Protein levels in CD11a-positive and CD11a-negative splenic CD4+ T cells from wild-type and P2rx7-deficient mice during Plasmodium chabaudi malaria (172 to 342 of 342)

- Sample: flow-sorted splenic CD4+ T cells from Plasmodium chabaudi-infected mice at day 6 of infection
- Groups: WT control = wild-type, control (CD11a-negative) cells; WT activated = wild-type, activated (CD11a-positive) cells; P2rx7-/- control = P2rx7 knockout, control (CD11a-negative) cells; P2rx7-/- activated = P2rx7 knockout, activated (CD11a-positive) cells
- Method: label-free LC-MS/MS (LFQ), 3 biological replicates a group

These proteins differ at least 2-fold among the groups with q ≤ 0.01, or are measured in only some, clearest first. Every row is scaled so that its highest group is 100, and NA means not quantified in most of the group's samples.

| gene | protein id | protein | WT control | WT activated | P2rx7-/- control | P2rx7-/- activated |
| --- | --- | --- | --- | --- | --- | --- |
| Sarnp | Q9D1J3 | SAP domain-containing ribonucleoprotein | 85 | 40 | 100 | 44 |
| Nop2 | Q922K7 | 28S rRNA (cytosine-C(5))-methyltransferase | 33 | 77 | 45 | 100 |
| Smc2 | Q8CG48 | Structural maintenance of chromosomes protein 2 | 32 | 92 | NA | 100 |
| Atp2a2 | O55143 | Sarcoplasmic/endoplasmic reticulum calcium ATPase 2 | 53 | 100 | 37 | 90 |
| B4galnt1 | Q09200 | Beta-1,4 N-acetylgalactosaminyltransferase 1 | 48 | 94 | 37 | 100 |
| Upf1 | Q9EPU0 | Regulator of nonsense transcripts 1 | 40 | 65 | 37 | 100 |
| Gfpt1 | P47856 | Glutamine--fructose-6-phosphate aminotransferase [isomerizing] 1 | 42 | 83 | 38 | 100 |
| Unc119b | Q8C4B4 | Protein unc-119 homolog B | 38 | 92 | 37 | 100 |
| Dkc1 | Q9ESX5 | H/ACA ribonucleoprotein complex subunit DKC1 | 100 | 44 | 89 | 45 |
| Fabp5 | Q05816 | Fatty acid-binding protein 5 | 30 | 86 | 31 | 100 |
| Caprin1 | Q60865 | Caprin-1 | 43 | 93 | 42 | 100 |
| Lyar | Q08288 | Cell growth-regulating nucleolar protein | 38 | 76 | 36 | 100 |
| Pfkp | Q9WUA3 | ATP-dependent 6-phosphofructokinase, platelet type | 46 | 100 | 38 | 87 |
| Hdhd5 | Q91WM2 | Haloacid dehalogenase-like hydrolase domain-containing 5 | 62 | 34 | 100 | 54 |
| Lgals1 | P16045 | Galectin-1 | 43 | 100 | 34 | 87 |
| Ubap2l | Q80X50 | Ubiquitin-associated protein 2-like | 44 | 82 | 49 | 100 |
| Nt5c | Q9JM14 | 5'(3')-deoxyribonucleotidase, cytosolic type | 84 | 50 | 100 | 40 |
| Cotl1 | Q9CQI6 | Coactosin-like protein | 89 | 51 | 100 | 47 |
| Fdps | Q920E5 | Farnesyl pyrophosphate synthase | 41 | 57 | 36 | 100 |
| Phpt1 | Q9DAK9 | 14 kDa phosphohistidine phosphatase | 85 | 44 | 100 | 35 |
| Ssr1 | Q9CY50 | Translocon-associated protein subunit alpha | 70 | 83 | 33 | 100 |
| Naxe | Q8K4Z3 | NAD(P)H-hydrate epimerase | 100 | NA | 98 | 31 |
| Eef1g | Q9D8N0 | Elongation factor 1-gamma | 49 | 85 | 51 | 100 |
| Ddx3x/D1Pas1 | Q62167 | ATP-dependent RNA helicase DDX3X | 54 | 89 | 44 | 100 |
| Sri | Q6P069 | Sorcin | 92 | 48 | 100 | 41 |
| Ube2i | P63280 | SUMO-conjugating enzyme UBC9 | 99 | 47 | 100 | 41 |
| Pbdc1 | Q9D0B6 | Protein PBDC1 | 38 | 78 | 56 | 100 |
| Mtap | Q9CQ65 | S-methyl-5'-thioadenosine phosphorylase | 91 | 48 | 100 | 47 |
| Erp29 | P57759 | Endoplasmic reticulum resident protein 29 | 39 | 91 | 38 | 100 |
| Sh3bgrl3 | Q91VW3 | SH3 domain-binding glutamic acid-rich-like protein 3 | 85 | 49 | 100 | 45 |
| Nfatc1 | O88942 | Nuclear factor of activated T-cells, cytoplasmic 1 | 30 | 100 | NA | 74 |
| Hsp90aa1 | P07901 | Heat shock protein HSP 90-alpha | 45 | 78 | 46 | 100 |
| Gvin1 | Q80SU7 | Interferon-induced very large GTPase 1 | 49 | 100 | 37 | 96 |
| Glyr1 | Q922P9 | Cytokine-like nuclear factor N-PAC | 100 | 31 | 74 | 35 |
| Mdp1 | Q9D967 | Magnesium-dependent phosphatase 1 | 72 | 40 | 100 | 37 |
| Eef1b | O70251 | Elongation factor 1-beta | 46 | 85 | 46 | 100 |
| Prkacb | P68181 | cAMP-dependent protein kinase catalytic subunit beta | 84 | 40 | 100 | 39 |
| Gart | Q64737 | Trifunctional purine biosynthetic protein adenosine-3 | 48 | 73 | 49 | 100 |
| Phf6 | Q9D4J7 | PHD finger protein 6 | 40 | 100 | 39 | 72 |
| Sub1 | P11031 | Activated RNA polymerase II transcriptional coactivator p15 | 100 | 45 | 99 | 40 |
| Kpna3 | O35344 | Importin subunit alpha-4 | 31 | 78 | 39 | 100 |
| Sun2 | Q8BJS4 | SUN domain-containing protein 2 | 100 | 42 | 82 | 38 |
| Rab1a | P62821 | Ras-related protein Rab-1A | 47 | 73 | 37 | 100 |
| Eif4a2 | P10630 | Eukaryotic initiation factor 4A-II | 64 | 28 | 100 | 28 |
| Tcof1 | O08784 | Treacle protein | 92 | 58 | 100 | 47 |
| Hadh | Q61425 | Hydroxyacyl-coenzyme A dehydrogenase, mitochondrial | 67 | 49 | 100 | 42 |
| Alb | P07724 | Albumin | 32 | 67 | 39 | 100 |
| Impdh2 | P24547 | Inosine-5'-monophosphate dehydrogenase 2 | 46 | 86 | 53 | 100 |
| Shmt1 | P50431 | Serine hydroxymethyltransferase, cytosolic | 46 | 100 | 47 | 98 |
| Psmd6 | Q99JI4 | 26S proteasome non-ATPase regulatory subunit 6 | 50 | 87 | 43 | 100 |
| Bin1 | O08539 | Myc box-dependent-interacting protein 1 | 68 | 48 | 100 | 36 |
| Glo1 | Q9CPU0 | Lactoylglutathione lyase | 75 | 39 | 100 | 51 |
| Rasgrp2 | Q9QUG9 | RAS guanyl-releasing protein 2 | 50 | 32 | 100 | 35 |
| Eef1d | P57776 | Elongation factor 1-delta | 47 | 81 | 57 | 100 |
| Itgb7 | P26011 | Integrin beta-7 | 37 | 79 | 32 | 100 |
| Pnkp | Q9JLV6 | Bifunctional polynucleotide phosphatase/kinase | 95 | 51 | 100 | 44 |
| Btf3 | Q64152 | Transcription factor BTF3 | 37 | 46 | 47 | 100 |
| Mboat7 | Q8CHK3 | Membrane-bound acylglycerophosphatidylinositol O-acyltransferase MBOAT7 | 100 | 86 | 98 | 32 |
| Stk4 | Q9JI11 | Serine/threonine-protein kinase 4 | 100 | 58 | 98 | 45 |
| Dgka | O88673 | Diacylglycerol kinase alpha | 70 | 42 | 100 | 45 |
| Nutf2 | P61971 | Nuclear transport factor 2 | 70 | 40 | 100 | 60 |
| Pdlim4 | P70271 | PDZ and LIM domain protein 4 | 40 | NA | 100 | NA |
| Lap3 | Q9CPY7 | Cytosol aminopeptidase | 55 | 84 | 44 | 100 |
| Rps6ka3 | P18654 | Ribosomal protein S6 kinase alpha-3 | 100 | 51 | 90 | 44 |
| Rps10 | P63325 | Small ribosomal subunit protein eS10 | 38 | 47 | 37 | 100 |
| Vrk3 | Q8K3G5 | Serine/threonine-protein kinase VRK3 | 61 | 37 | 100 | 38 |
| Kbtbd11 | Q8BNW9 | Kelch repeat and BTB domain-containing protein 11 | 85 | 50 | 100 | 48 |
| Mtarc2 | Q922Q1 | Mitochondrial amidoxime reducing component 2 | 100 | 49 | 86 | 42 |
| Rab8b | P61028 | Ras-related protein Rab-8B | 38 | 86 | 41 | 100 |
| Timm8a1 | Q9WVA2 | Mitochondrial import inner membrane translocase subunit Tim8 A | 91 | 60 | 100 | 45 |
| Hsd17b10 | O08756 | 3-hydroxyacyl-CoA dehydrogenase type-2 | 100 | 44 | 92 | 42 |
| Pebp1 | P70296 | Phosphatidylethanolamine-binding protein 1 | 86 | 47 | 100 | 47 |
| Mri1 | Q9CQT1 | Methylthioribose-1-phosphate isomerase | 73 | 51 | 100 | 44 |
| Bzw1 | Q9CQC6 | eIF5-mimic protein 2 | 46 | 83 | 48 | 100 |
| Add3 | Q9QYB5 | Gamma-adducin | 92 | 45 | 100 | 50 |
| Tpi1 | P17751 | Triosephosphate isomerase | 51 | 100 | 45 | 67 |
| Sart3 | Q9JLI8 | Spliceosome associated factor 3, U4/U6 recycling protein | 100 | 52 | 100 | 48 |
| Prkd2 | Q8BZ03 | Serine/threonine-protein kinase D2 | 85 | 50 | 100 | 48 |
| Cast | P51125 | Calpastatin | 89 | 53 | 100 | 47 |
| Naca | Q60817 | Nascent polypeptide-associated complex subunit alpha | 46 | 76 | 62 | 100 |
| Eif4e | P63073 | Eukaryotic translation initiation factor 4E | 49 | 94 | 42 | 100 |
| Tuba1a/Tuba3a | P68369 | Tubulin alpha-1A chain | 59 | 90 | 35 | 100 |
| Rps29 | P62274 | Small ribosomal subunit protein uS14 | 52 | 58 | 43 | 100 |
| Gbp2 | Q9Z0E6 | Guanylate-binding protein 2 | 100 | 50 | 83 | 60 |
| H1-0 | P10922 | Histone H1.0 | 100 | 47 | 99 | 47 |
| Rangap1 | P46061 | Ran GTPase-activating protein 1 | 50 | 84 | 49 | 100 |
| Nasp | Q99MD9 | Nuclear autoantigenic sperm protein | 46 | 91 | 59 | 100 |
| Txn | P10639 | Thioredoxin | 47 | 86 | 46 | 100 |
| Sgta | Q8BJU0 | Small glutamine-rich tetratricopeptide repeat-containing protein alpha | 42 | 100 | 50 | 85 |
| Tradd | Q3U0V2 | Tumor necrosis factor receptor type 1-associated DEATH domain protein | 47 | 96 | 56 | 100 |
| Pik3r1 | P26450 | Phosphatidylinositol 3-kinase regulatory subunit alpha | 71 | 42 | 100 | 42 |
| Cat | P24270 | Catalase | 57 | 100 | 47 | 88 |
| Nudc | O35685 | Nuclear migration protein nudC | 42 | 89 | 46 | 100 |
| Etf1 | Q8BWY3 | Eukaryotic peptide chain release factor subunit 1 | 48 | 95 | 56 | 100 |
| Limd2 | Q8BGB5 | LIM domain-containing protein 2 | 94 | 48 | 100 | 54 |
| Hsph1 | Q61699 | Heat shock protein 105 kDa | 48 | 68 | 55 | 100 |
| Nucb1 | Q02819 | Nucleobindin-1 | 61 | 97 | 47 | 100 |
| Serbp1 | Q9CY58 | SERPINE1 mRNA-binding protein 1 | 47 | 74 | 47 | 100 |
| Isoc1 | Q91V64 | Isochorismatase domain-containing protein 1 | 100 | 56 | 91 | 47 |
| Rps17 | P63276 | Small ribosomal subunit protein eS17 | 44 | 61 | 51 | 100 |
| Lsm6 | P62313 | U6 snRNA-associated Sm-like protein LSm6 | 80 | 59 | 100 | 47 |
| Esyt2 | Q3TZZ7 | Extended synaptotagmin-2 | 100 | 63 | 95 | 36 |
| Psip1 | Q99JF8 | PC4 and SFRS1-interacting protein | 100 | 46 | 91 | 45 |
| Cox6a1 | P43024 | Cytochrome c oxidase subunit 6A1, mitochondrial | 100 | 45 | 51 | 39 |
| Pura | P42669 | Transcriptional activator protein Pur-alpha | 86 | 44 | 100 | 43 |
| Bcat2 | O35855 | Branched-chain-amino-acid aminotransferase, mitochondrial | 100 | 48 | 93 | 53 |
| Ctps2 | P70303 | CTP synthase 2 | 100 | 54 | 97 | 43 |
| Ago2 | Q8CJG0 | Protein argonaute-2 | 100 | 51 | 89 | 44 |
| Ifih1 | Q8R5F7 | Interferon-induced helicase C domain-containing protein 1 | 44 | 100 | 36 | 64 |
| Dr1 | Q91WV0 | Protein Dr1 | 88 | 48 | 100 | 51 |
| Aldh9a1 | Q9JLJ2 | 4-trimethylaminobutyraldehyde dehydrogenase | 78 | 59 | 100 | 48 |
| Fkbp1a | P26883 | Peptidyl-prolyl cis-trans isomerase FKBP1A | 100 | 57 | 86 | 46 |
| Idi1 | P58044 | Isopentenyl-diphosphate Delta-isomerase 1 | 43 | 59 | 51 | 100 |
| Sh3bgrl | Q9JJU8 | Adapter Sh3bgrl | 48 | 100 | 53 | 98 |
| Ogt | Q8CGY8 | UDP-N-acetylglucosamine--peptide N-acetylglucosaminyltransferase 110 kDa subunit | 41 | 68 | 46 | 100 |
| Cab39 | Q06138 | Calcium-binding protein 39 | 49 | 92 | 54 | 100 |
| Irgm1 | Q60766 | Immunity-related GTPase family M protein 1 | 100 | 55 | 71 | 47 |
| Lman1 | Q9D0F3 | Protein ERGIC-53 | 43 | 100 | NA | 63 |
| Cd3e | P22646 | T-cell surface glycoprotein CD3 epsilon chain | 100 | 55 | 78 | 47 |
| Ckap5 | A2AGT5 | Cytoskeleton-associated protein 5 | 39 | 70 | 49 | 100 |
| Sfxn3 | Q91V61 | Sideroflexin-3 | 100 | 48 | 78 | 43 |
| Dcps | Q9DAR7 | m7GpppX diphosphatase | 79 | 47 | 100 | 55 |
| H1-4 | P43274 | Histone H1.4 | 100 | 56 | 78 | 46 |
| Qars1 | Q8BML9 | Glutamine--tRNA ligase | 58 | 86 | 48 | 100 |
| Pgam1 | Q9DBJ1 | Phosphoglycerate mutase 1 | 54 | 100 | 50 | 98 |
| Lmnb1 | P14733 | Lamin-B1 | 100 | 53 | 83 | 50 |
| Eif4g1 | Q6NZJ6 | Eukaryotic translation initiation factor 4 gamma 1 | 49 | 82 | 48 | 100 |
| Isg20 | Q9JL16 | Interferon-stimulated gene 20 kDa protein | 100 | 48 | 88 | 52 |
| Slc25a11 | Q9CR62 | Mitochondrial 2-oxoglutarate/malate carrier protein | 100 | 61 | 95 | 41 |
| Nfkb2 | Q9WTK5 | Nuclear factor NF-kappa-B p100 subunit | 48 | 96 | 42 | 100 |
| Apbb1ip | Q8R5A3 | Amyloid beta A4 precursor protein-binding family B member 1-interacting protein | 98 | 49 | 100 | 72 |
| Rap1a | P62835 | Ras-related protein Rap-1A | 51 | 75 | 45 | 100 |
| Selenoh | Q3UQA7 | Selenoprotein H | 77 | 41 | 100 | 43 |
| Cyria | Q8BHZ0 | CYFIP-related Rac1 interactor A | 76 | 49 | 100 | 57 |
| Sec31b | Q3TZ89 | Protein transport protein Sec31B | 100 | 51 | 89 | 49 |
| Picalm | Q7M6Y3 | Phosphatidylinositol-binding clathrin assembly protein | 44 | 72 | 43 | 100 |
| Tfam | P40630 | Transcription factor A, mitochondrial | 100 | 49 | 99 | 49 |
| Erp44 | Q9D1Q6 | Endoplasmic reticulum resident protein 44 | 70 | 85 | 46 | 100 |
| Hmgn2 | P09602 | Non-histone chromosomal protein HMG-17 | 41 | 97 | NA | 100 |
| Tiprl | Q8BH58 | TIP41-like protein | 84 | 69 | 100 | 43 |
| Bacc1 | Q9DCT6 | BPTF-associated chromatin complex component 1 | 86 | 54 | 100 | 49 |
| Echs1 | Q8BH95 | Enoyl-CoA hydratase, mitochondrial | 100 | 45 | 72 | 46 |
| Ablim1 | Q8K4G5 | Actin-binding LIM protein 1 | 91 | 53 | 100 | 43 |
| Rab27a | Q9ERI2 | Ras-related protein Rab-27A | 58 | 100 | 41 | 86 |
| H1-1 | P43275 | Histone H1.1 | 100 | 49 | 72 | 54 |
| Tm9sf2 | P58021 | Transmembrane 9 superfamily member 2 | 50 | 67 | 45 | 100 |
| Manf | Q9CXI5 | Mesencephalic astrocyte-derived neurotrophic factor | 43 | 100 | 50 | 81 |
| Mndal | D0QMC3 | Myeloid cell nuclear differentiation antigen-like protein | 100 | 71 | 94 | 49 |
| Ets1 | P27577 | Protein C-ets-1 | 100 | 63 | 82 | 43 |
| Lbr | Q3U9G9 | Delta(14)-sterol reductase LBR | 100 | 55 | 86 | 48 |
| Gfus | P23591 | GDP-L-fucose synthase | 100 | 46 | 64 | 50 |
| Vbp1 | P61759 | Prefoldin subunit 3 | 59 | 84 | 46 | 100 |
| Txnrd1 | Q9JMH6 | Thioredoxin reductase 1, cytoplasmic | 49 | 73 | 69 | 100 |
| Pitpna | P53810 | Phosphatidylinositol transfer protein alpha isoform | 80 | 48 | 100 | 57 |
| Hnrnph2 | P70333 | Heterogeneous nuclear ribonucleoprotein H2 | 100 | 55 | 84 | 49 |
| Eif4h | Q9WUK2 | Eukaryotic translation initiation factor 4H | 48 | 63 | 53 | 100 |
| Pml | Q60953 | Protein PML | 100 | 61 | 81 | 50 |
| Rfc5 | Q9D0F6 | Replication factor C subunit 5 | 47 | 100 | 48 | 97 |
| H3c2 | P84228 | Histone H3.2 | 100 | 76 | 96 | 45 |
| Akap13 | E9Q394 | A-kinase anchor protein 13 | 92 | 50 | 100 | 47 |
| Ptprcap | Q64697 | Protein tyrosine phosphatase receptor type C-associated protein | 56 | 100 | 49 | 80 |
| Ppp6r1 | Q7TSI3 | Serine/threonine-protein phosphatase 6 regulatory subunit 1 | 74 | 50 | 100 | 64 |
| Gmps | Q3THK7 | GMP synthase [glutamine-hydrolyzing] | 66 | 88 | 50 | 100 |
| Mical1 | Q8VDP3 | [F-actin]-monooxygenase MICAL1 | 49 | 100 | 52 | 91 |
| Afg2a/Katnal2 | Q3UMC0 | ATPase family gene 2 protein homolog A | 49 | 68 | 53 | 100 |
| Ndufa7 | Q9Z1P6 | NADH dehydrogenase [ubiquinone] 1 alpha subcomplex subunit 7 | 62 | 62 | 48 | 100 |
| Dnajc2 | P54103 | DnaJ homolog subfamily C member 2 | 59 | 90 | 50 | 100 |
| Ddx47 | Q9CWX9 | Probable ATP-dependent RNA helicase DDX47 | 100 | 50 | 93 | 58 |
| Mecp2 | Q9Z2D6 | Methyl-CpG-binding protein 2 | 83 | NA | 100 | NA |
| Tanc2 | A2A690 | Protein TANC2 | 91 | 77 | 100 | NA |
| Pkn1 | P70268 | Serine/threonine-protein kinase N1 | 100 | NA | NA | NA |